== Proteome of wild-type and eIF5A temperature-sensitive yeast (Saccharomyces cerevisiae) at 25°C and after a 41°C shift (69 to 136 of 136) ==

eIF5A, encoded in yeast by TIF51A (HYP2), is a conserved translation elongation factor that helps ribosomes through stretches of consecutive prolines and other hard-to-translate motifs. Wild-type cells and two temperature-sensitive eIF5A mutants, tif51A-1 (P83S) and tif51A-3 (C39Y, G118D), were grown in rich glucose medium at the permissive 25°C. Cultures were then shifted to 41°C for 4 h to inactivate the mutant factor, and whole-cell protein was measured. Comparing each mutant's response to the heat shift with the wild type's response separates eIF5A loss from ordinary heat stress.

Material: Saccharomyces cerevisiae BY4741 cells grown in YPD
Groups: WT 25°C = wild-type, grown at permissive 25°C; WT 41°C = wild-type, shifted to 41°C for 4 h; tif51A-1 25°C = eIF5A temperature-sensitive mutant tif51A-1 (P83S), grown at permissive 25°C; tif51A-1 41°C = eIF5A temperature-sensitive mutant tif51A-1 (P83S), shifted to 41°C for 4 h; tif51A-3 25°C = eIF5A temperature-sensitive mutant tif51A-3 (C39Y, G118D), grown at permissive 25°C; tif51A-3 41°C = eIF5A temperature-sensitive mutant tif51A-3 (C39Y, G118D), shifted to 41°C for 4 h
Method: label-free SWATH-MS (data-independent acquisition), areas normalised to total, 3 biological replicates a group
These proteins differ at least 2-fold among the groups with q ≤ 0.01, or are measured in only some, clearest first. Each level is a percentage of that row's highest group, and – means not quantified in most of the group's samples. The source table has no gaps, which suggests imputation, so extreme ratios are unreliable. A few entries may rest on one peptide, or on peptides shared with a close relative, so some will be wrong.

RPS24B (Small ribosomal subunit protein eS24B): WT 25°C = 67, WT 41°C = 46, tif51A-1 25°C = 64, tif51A-1 41°C = 69, tif51A-3 25°C = 86, tif51A-3 41°C = 100; RPS11B (Small ribosomal subunit protein uS17B): WT 25°C = 63, WT 41°C = 49, tif51A-1 25°C = 65, tif51A-1 41°C = 67, tif51A-3 25°C = 82, tif51A-3 41°C = 100; ALG12 (Dol-P-Man:Man(7)GlcNAc(2)-PP-Dol alpha-1,6-mannosyltransferase): WT 25°C = 56, WT 41°C = 100, tif51A-1 25°C = 52, tif51A-1 41°C = 55, tif51A-3 25°C = 44, tif51A-3 41°C = 47; RPL9B (Large ribosomal subunit protein uL6B): WT 25°C = 45, WT 41°C = 36, tif51A-1 25°C = 86, tif51A-1 41°C = 72, tif51A-3 25°C = 96, tif51A-3 41°C = 100; ADH3 (Alcohol dehydrogenase 3, mitochondrial): WT 25°C = 45, WT 41°C = 100, tif51A-1 25°C = 43, tif51A-1 41°C = 84, tif51A-3 25°C = 36, tif51A-3 41°C = 70; MRT4 (Ribosome assembly factor MRT4): WT 25°C = 76, WT 41°C = 42, tif51A-1 25°C = 70, tif51A-1 41°C = 61, tif51A-3 25°C = 96, tif51A-3 41°C = 100; RPL2B (Large ribosomal subunit protein uL2B): WT 25°C = 66, WT 41°C = 45, tif51A-1 25°C = 64, tif51A-1 41°C = 68, tif51A-3 25°C = 85, tif51A-3 41°C = 100; GSH1 (Glutamate--cysteine ligase): WT 25°C = 68, WT 41°C = 31, tif51A-1 25°C = 60, tif51A-1 41°C = 59, tif51A-3 25°C = 68, tif51A-3 41°C = 100; GIS2 (Zinc finger protein GIS2): WT 25°C = 69, WT 41°C = 29, tif51A-1 25°C = 67, tif51A-1 41°C = 49, tif51A-3 25°C = 100, tif51A-3 41°C = 51.
NSR1 (Nuclear localization sequence-binding protein): WT 25°C = 43, WT 41°C = 36, tif51A-1 25°C = 44, tif51A-1 41°C = 51, tif51A-3 25°C = 100, tif51A-3 41°C = 80; RPL33B (Large ribosomal subunit protein eL33B): WT 25°C = 28, WT 41°C = 35, tif51A-1 25°C = 59, tif51A-1 41°C = 55, tif51A-3 25°C = 74, tif51A-3 41°C = 100; EDE1 (EH domain-containing and endocytosis protein 1): WT 25°C = 81, WT 41°C = 100, tif51A-1 25°C = 68, tif51A-1 41°C = 63, tif51A-3 25°C = 62, tif51A-3 41°C = 44; WTM1 (Transcriptional modulator WTM1): WT 25°C = 41, WT 41°C = 100, tif51A-1 25°C = 38, tif51A-1 41°C = 64, tif51A-3 25°C = 34, tif51A-3 41°C = 49; GAS3 (Probable 1,3-beta-glucanosyltransferase GAS3): WT 25°C = 100, WT 41°C = 88, tif51A-1 25°C = 96, tif51A-1 41°C = 71, tif51A-3 25°C = 99, tif51A-3 41°C = 35; LAP3 (Cysteine proteinase 1, mitochondrial): WT 25°C = 57, WT 41°C = 100, tif51A-1 25°C = 52, tif51A-1 41°C = 49, tif51A-3 25°C = 41, tif51A-3 41°C = 41; RPL6A (Large ribosomal subunit protein eL6A): WT 25°C = 73, WT 41°C = 48, tif51A-1 25°C = 75, tif51A-1 41°C = 67, tif51A-3 25°C = 90, tif51A-3 41°C = 100; YDC1 (Alkaline ceramidase YDC1): WT 25°C = 48, WT 41°C = 100, tif51A-1 25°C = 51, tif51A-1 41°C = 86, tif51A-3 25°C = 32, tif51A-3 41°C = 60; RPS21A (Small ribosomal subunit protein eS21A): WT 25°C = 65, WT 41°C = 36, tif51A-1 25°C = 60, tif51A-1 41°C = 64, tif51A-3 25°C = 100, tif51A-3 41°C = 61.
LHS1 (Heat shock protein 70 homolog LHS1): WT 25°C = 50, WT 41°C = 100, tif51A-1 25°C = 50, tif51A-1 41°C = 58, tif51A-3 25°C = 43, tif51A-3 41°C = 57; IDH2 (Isocitrate dehydrogenase [NAD] subunit 2, mitochondrial): WT 25°C = 66, WT 41°C = 100, tif51A-1 25°C = 80, tif51A-1 41°C = 82, tif51A-3 25°C = 50, tif51A-3 41°C = 41; SMT3 (Ubiquitin-like protein SMT3): WT 25°C = 40, WT 41°C = 94, tif51A-1 25°C = 60, tif51A-1 41°C = 100, tif51A-3 25°C = 89, tif51A-3 41°C = 94; DBP2 (ATP-dependent RNA helicase DBP2): WT 25°C = 93, WT 41°C = 34, tif51A-1 25°C = 51, tif51A-1 41°C = 57, tif51A-3 25°C = 100, tif51A-3 41°C = 64; RPS13 (Small ribosomal subunit protein uS15): WT 25°C = 63, WT 41°C = 47, tif51A-1 25°C = 68, tif51A-1 41°C = 67, tif51A-3 25°C = 84, tif51A-3 41°C = 100; OYE2 (NADPH dehydrogenase 2): WT 25°C = 70, WT 41°C = 100, tif51A-1 25°C = 71, tif51A-1 41°C = 78, tif51A-3 25°C = 44, tif51A-3 41°C = 55; RPS6B (Small ribosomal subunit protein eS6B): WT 25°C = 70, WT 41°C = 48, tif51A-1 25°C = 71, tif51A-1 41°C = 64, tif51A-3 25°C = 94, tif51A-3 41°C = 100; VTC3 (Vacuolar transporter chaperone 3 complex subunit 3): WT 25°C = 57, WT 41°C = 100, tif51A-1 25°C = 52, tif51A-1 41°C = 54, tif51A-3 25°C = 42, tif51A-3 41°C = 47; NHP6B (Non-histone chromosomal protein 6B): WT 25°C = 65, WT 41°C = 57, tif51A-1 25°C = 39, tif51A-1 41°C = 69, tif51A-3 25°C = 77, tif51A-3 41°C = 100.
SIL1 (Nucleotide exchange factor SIL1): WT 25°C = 52, WT 41°C = 100, tif51A-1 25°C = 43, tif51A-1 41°C = 46, tif51A-3 25°C = 48, tif51A-3 41°C = 46; FAA1 (Long-chain-fatty-acid--CoA ligase 1): WT 25°C = 42, WT 41°C = 100, tif51A-1 25°C = 49, tif51A-1 41°C = 70, tif51A-3 25°C = 48, tif51A-3 41°C = 62; STM1 (Suppressor protein STM1): WT 25°C = 64, WT 41°C = 41, tif51A-1 25°C = 56, tif51A-1 41°C = 61, tif51A-3 25°C = 100, tif51A-3 41°C = 71; URA6 (Uridylate kinase): WT 25°C = 44, WT 41°C = 90, tif51A-1 25°C = 62, tif51A-1 41°C = 87, tif51A-3 25°C = 100, tif51A-3 41°C = 63; SRO9 (RNA-binding protein SRO9): WT 25°C = 70, WT 41°C = 42, tif51A-1 25°C = 60, tif51A-1 41°C = 61, tif51A-3 25°C = 100, tif51A-3 41°C = 76; RPS31 (Ubiquitin-ribosomal protein eS31 fusion protein): WT 25°C = 68, WT 41°C = 47, tif51A-1 25°C = 61, tif51A-1 41°C = 68, tif51A-3 25°C = 89, tif51A-3 41°C = 100; SNQ2 (Protein SNQ2): WT 25°C = 79, WT 41°C = 47, tif51A-1 25°C = 92, tif51A-1 41°C = 93, tif51A-3 25°C = 88, tif51A-3 41°C = 100; YOR1 (Oligomycin resistance ATP-dependent permease YOR1): WT 25°C = 100, WT 41°C = 42, tif51A-1 25°C = 76, tif51A-1 41°C = 82, tif51A-3 25°C = 73, tif51A-3 41°C = 88; PRM15 (Phosphoribomutase): WT 25°C = 42, WT 41°C = 100, tif51A-1 25°C = 42, tif51A-1 41°C = 67, tif51A-3 25°C = 40, tif51A-3 41°C = 62.
PCS60 (Oxalate--CoA ligase): WT 25°C = 45, WT 41°C = 100, tif51A-1 25°C = 54, tif51A-1 41°C = 83, tif51A-3 25°C = 40, tif51A-3 41°C = 67; AIP1 (Actin-interacting protein 1): WT 25°C = 61, WT 41°C = 100, tif51A-1 25°C = 63, tif51A-1 41°C = 73, tif51A-3 25°C = 45, tif51A-3 41°C = 64; HRI1 (Protein HRI1): WT 25°C = 97, WT 41°C = 100, tif51A-1 25°C = 64, tif51A-1 41°C = 51, tif51A-3 25°C = 53, tif51A-3 41°C = 41; SSC1 (Import motor subunit, mitochondrial): WT 25°C = 65, WT 41°C = 100, tif51A-1 25°C = 67, tif51A-1 41°C = 73, tif51A-3 25°C = 49, tif51A-3 41°C = 53; CIR2 (Probable electron transfer flavoprotein-ubiquinone oxidoreductase, mitochondrial): WT 25°C = 43, WT 41°C = 81, tif51A-1 25°C = 78, tif51A-1 41°C = 90, tif51A-3 25°C = 100, tif51A-3 41°C = 93; GLN1 (Glutamine synthetase): WT 25°C = 100, WT 41°C = 50, tif51A-1 25°C = 76, tif51A-1 41°C = 49, tif51A-3 25°C = 53, tif51A-3 41°C = 43; CUB1 (Cu(2+) suppressing and bleomycin sensitive protein 1): WT 25°C = 68, WT 41°C = 100, tif51A-1 25°C = 66, tif51A-1 41°C = 66, tif51A-3 25°C = 45, tif51A-3 41°C = 54; GDH1 (NADP-specific glutamate dehydrogenase 1): WT 25°C = 100, WT 41°C = 45, tif51A-1 25°C = 82, tif51A-1 41°C = 61, tif51A-3 25°C = 63, tif51A-3 41°C = 55; GLY1 (Low specificity L-threonine aldolase): WT 25°C = 100, WT 41°C = 38, tif51A-1 25°C = 72, tif51A-1 41°C = 66, tif51A-3 25°C = 78, tif51A-3 41°C = 72.
MIR1 (Mitochondrial phosphate carrier protein): WT 25°C = 45, WT 41°C = 100, tif51A-1 25°C = 59, tif51A-1 41°C = 75, tif51A-3 25°C = 73, tif51A-3 41°C = 86; RPS8B (Small ribosomal subunit protein eS8B): WT 25°C = 76, WT 41°C = 50, tif51A-1 25°C = 77, tif51A-1 41°C = 69, tif51A-3 25°C = 93, tif51A-3 41°C = 100; SNL1 (HSP70 co-chaperone SNL1): WT 25°C = 64, WT 41°C = 42, tif51A-1 25°C = 88, tif51A-1 41°C = 69, tif51A-3 25°C = 98, tif51A-3 41°C = 100; HXK2 (Hexokinase-2): WT 25°C = 100, WT 41°C = 49, tif51A-1 25°C = 73, tif51A-1 41°C = 60, tif51A-3 25°C = 48, tif51A-3 41°C = 43; PHO8 (Repressible alkaline phosphatase): WT 25°C = 43, WT 41°C = 100, tif51A-1 25°C = 51, tif51A-1 41°C = 60, tif51A-3 25°C = 46, tif51A-3 41°C = 67; FKS1 (1,3-beta-glucan synthase component FKS1): WT 25°C = 91, WT 41°C = 44, tif51A-1 25°C = 87, tif51A-1 41°C = 44, tif51A-3 25°C = 100, tif51A-3 41°C = 40; ERG25 (C-4 methylsterol oxidase ERG25): WT 25°C = 58, WT 41°C = 100, tif51A-1 25°C = 57, tif51A-1 41°C = 71, tif51A-3 25°C = 44, tif51A-3 41°C = 43; YEF3 (Elongation factor 3A): WT 25°C = 83, WT 41°C = 49, tif51A-1 25°C = 73, tif51A-1 41°C = 75, tif51A-3 25°C = 100, tif51A-3 41°C = 83; YBP1 (YAP1-binding protein 1): WT 25°C = 84, WT 41°C = 100, tif51A-1 25°C = 57, tif51A-1 41°C = 48, tif51A-3 25°C = 49, tif51A-3 41°C = 50.
TCB3 (Tricalbin-3): WT 25°C = 73, WT 41°C = 41, tif51A-1 25°C = 80, tif51A-1 41°C = 60, tif51A-3 25°C = 100, tif51A-3 41°C = 62; POL5 (rDNA transcriptional regulator POL5): WT 25°C = 50, WT 41°C = 57, tif51A-1 25°C = 84, tif51A-1 41°C = 75, tif51A-3 25°C = 98, tif51A-3 41°C = 100; ERG26 (Sterol-4-alpha-carboxylate 3-dehydrogenase ERG26, decarboxylating): WT 25°C = 64, WT 41°C = 100, tif51A-1 25°C = 69, tif51A-1 41°C = 75, tif51A-3 25°C = 44, tif51A-3 41°C = 60; RPS9A (Small ribosomal subunit protein uS4A): WT 25°C = 80, WT 41°C = 100, tif51A-1 25°C = 57, tif51A-1 41°C = 61, tif51A-3 25°C = 47, tif51A-3 41°C = 65; CPR3 (Peptidyl-prolyl cis-trans isomerase C, mitochondrial): WT 25°C = 49, WT 41°C = 65, tif51A-1 25°C = 76, tif51A-1 41°C = 100, tif51A-3 25°C = 97, tif51A-3 41°C = 77; RPL22A (Large ribosomal subunit protein eL22A): WT 25°C = 63, WT 41°C = 48, tif51A-1 25°C = 89, tif51A-1 41°C = 89, tif51A-3 25°C = 100, tif51A-3 41°C = 97; ENT2 (Epsin-2): WT 25°C = 92, WT 41°C = 100, tif51A-1 25°C = 52, tif51A-1 41°C = 64, tif51A-3 25°C = 44, tif51A-3 41°C = 43; MAP1 (Methionine aminopeptidase 1): WT 25°C = 70, WT 41°C = 46, tif51A-1 25°C = 74, tif51A-1 41°C = 48, tif51A-3 25°C = 100, tif51A-3 41°C = 53; LHP1 (La protein homolog): WT 25°C = 61, WT 41°C = 59, tif51A-1 25°C = 48, tif51A-1 41°C = 60, tif51A-3 25°C = 63, tif51A-3 41°C = 100.
XRN1 (5'-3' exoribonuclease 1): WT 25°C = 85, WT 41°C = 50, tif51A-1 25°C = 100, tif51A-1 41°C = 87, tif51A-3 25°C = 89, tif51A-3 41°C = 91; QDR2 (Quinidine resistance protein 2): WT 25°C = 87, WT 41°C = 49, tif51A-1 25°C = 88, tif51A-1 41°C = 65, tif51A-3 25°C = 100, tif51A-3 41°C = 79; RPN13 (26S proteasome regulatory subunit RPN13): WT 25°C = 45, WT 41°C = 64, tif51A-1 25°C = 79, tif51A-1 41°C = 90, tif51A-3 25°C = 100, tif51A-3 41°C = 86; RPL37A (Large ribosomal subunit protein eL37A): WT 25°C = 68, WT 41°C = 48, tif51A-1 25°C = 72, tif51A-1 41°C = 76, tif51A-3 25°C = 87, tif51A-3 41°C = 100; EMP70 (Transmembrane 9 superfamily member 1): WT 25°C = 66, WT 41°C = 49, tif51A-1 25°C = 85, tif51A-1 41°C = 100, tif51A-3 25°C = 84, tif51A-3 41°C = 80.